Cynomolgus macaque sperm proteome: fresh versus frozen-thawed with or without antifreeze protein III

Semen was collected by electro-ejaculation from adult male cynomolgus macaques. One aliquot was kept fresh, and the rest was split and frozen in an egg-yolk-free sperm freezing medium, with or without type III antifreeze protein (AFP III, final 0.1 µg/ml), then thawed. AFP III is a fish protein that binds the surface of ice crystals and limits their growth and recrystallization during freezing and thawing. Sperm were washed in buffer before lysis.

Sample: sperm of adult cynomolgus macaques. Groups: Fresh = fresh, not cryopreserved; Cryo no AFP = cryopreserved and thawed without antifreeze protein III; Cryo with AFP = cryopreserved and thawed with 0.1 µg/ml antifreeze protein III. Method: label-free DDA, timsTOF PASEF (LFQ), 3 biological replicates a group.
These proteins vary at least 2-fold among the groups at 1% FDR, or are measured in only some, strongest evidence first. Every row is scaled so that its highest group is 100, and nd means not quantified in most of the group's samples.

* A0A2K5UXJ4 LRRC37AB_C domain-containing protein; Fresh = 100, Cryo no AFP = 17, Cryo with AFP = 18
* GPC2 Glypican-2(predicted) [A0A2K5X5G1]; Fresh = 100, Cryo no AFP = 21, Cryo with AFP = 22
* GARIN6 Golgi-associated RAB2 interactor protein 6 [Q4R323]; Fresh = 12, Cryo no AFP = 100, Cryo with AFP = 50
* PLCZ1 1-phosphatidylinositol 4,5-bisphosphate phosphodiesterase zeta-1 [Q95JS1]; Fresh = 100, Cryo no AFP = 29, Cryo with AFP = 23
* GSTO2 Glutathione S-transferase omega 2(predicted) [G7PDX3]; Fresh = 22, Cryo no AFP = 100, Cryo with AFP = 94
* A0A2K5VN07 LRRC37AB_C domain-containing protein; Fresh = 100, Cryo no AFP = 38, Cryo with AFP = 40
* SIRPD Signal regulatory protein delta [A0A2K5URM8]; Fresh = 100, Cryo no AFP = 35, Cryo with AFP = 40
* PTGDS Lipocln_cytosolic_FA-bd_dom domain-containing protein [A0A2K5WC06]; Fresh = 100, Cryo no AFP = 42, Cryo with AFP = 29
* C4BPA C4b-binding protein alpha chain-like(predicted) [A0A2K5UC72]; Fresh = 100, Cryo no AFP = 36, Cryo with AFP = 40
* QPCT Peptidase_M28 domain-containing protein [A0A2K5WKT2]; Fresh = 100, Cryo no AFP = 37, Cryo with AFP = 29
* A0A2K5VVQ5 MSP domain-containing protein; Fresh = 39, Cryo no AFP = 84, Cryo with AFP = 100
* SLPI Secretory leukocyte peptidase inhibitor(predicted) [A0A2K5U3C2]; Fresh = 100, Cryo no AFP = 41, Cryo with AFP = 38
* SPACA3 Lysozyme C(predicted) [A0A2K5TVB6]; Fresh = 100, Cryo no AFP = 62, Cryo with AFP = 40
* EZR FERM domain-containing protein [A0A2K5W6F0]; Fresh = 100, Cryo no AFP = 44, Cryo with AFP = 33
* FAM71B DUF3699 domain-containing protein [A0A2K5WFX8]; Fresh = 33, Cryo no AFP = 91, Cryo with AFP = 100
* TRIM42 TRIM42 isoform 1(predicted) [G7P022]; Fresh = 39, Cryo no AFP = 66, Cryo with AFP = 100
* RNASE9 Ribonuclease A family member 9 (inactive) [A0A2K5TTC7]; Fresh = 100, Cryo no AFP = 48, Cryo with AFP = 47
* CT83 Kita-kyushu lung cancer antigen 1 homolog [Q4R717]; Fresh = 38, Cryo no AFP = 76, Cryo with AFP = 100
* GLB1L Beta-galactosidase-1-like protein [Q95LV1]; Fresh = 100, Cryo no AFP = 42, Cryo with AFP = 51
* SIAE SASA domain-containing protein [A0A2K5WA30]; Fresh = 100, Cryo no AFP = 44, Cryo with AFP = 38
* ZPBP Sp38(predicted) [G7P1S4]; Fresh = 100, Cryo no AFP = 47, Cryo with AFP = 51
* ZPBP2 Zona pellucida binding protein 2 [A0A2K5U0C3]; Fresh = 100, Cryo no AFP = 44, Cryo with AFP = 47
* SOD2 Superoxide dismutase [Mn], mitochondrial [Q8HXP3]; Fresh = 43, Cryo no AFP = 100, Cryo with AFP = 79
* CPA5 Carboxypeptidase A5 [Q4R7R2]; Fresh = 100, Cryo no AFP = 44, Cryo with AFP = 49
* A0A2K5WN01 DDT isoform 2(predicted); Fresh = 100, Cryo no AFP = 43, Cryo with AFP = 51
* IL4I1 Amine oxidase [A0A2K5TV90]; Fresh = 100, Cryo no AFP = 49, Cryo with AFP = 53
* PLBD2 Phospholipase B-like [A0A2K5WZC5]; Fresh = 100, Cryo no AFP = 47, Cryo with AFP = 53
* CABYR Calcium-binding tyrosine phosphorylation-regulated protein [Q4R3X7]; Fresh = 48, Cryo no AFP = 83, Cryo with AFP = 100
* A0A2K5WN73 Peptidase S1 domain-containing protein; Fresh = 100, Cryo no AFP = 45, Cryo with AFP = 61
* A0A2K5U7K2 Ubiquitin carboxyl-terminal hydrolase; Fresh = 100, Cryo no AFP = 46, Cryo with AFP = 49
* A0A2K5UKU1 LRRC37AB_C domain-containing protein; Fresh = 100, Cryo no AFP = 50, Cryo with AFP = 60

Most proteins highest in fresh sperm are secreted proteins of the epididymis and accessory glands that coat the sperm surface, such as PTGDS, SLPI, C4BPA, QPCT, RNASE9 and CPA5, together with acrosome and sperm-head proteins such as PLCZ1, ZPBP, ZPBP2 and SPACA3; all were lower in both frozen groups whether or not AFP III was present. The loss of surface-bound seminal proteins may partly reflect dilution and washing in freezing medium, not freezing alone, while the acrosomal losses fit acrosome damage. A few intracellular proteins, including GSTO2, SOD2, CABYR and GARIN6, were relatively higher after thawing.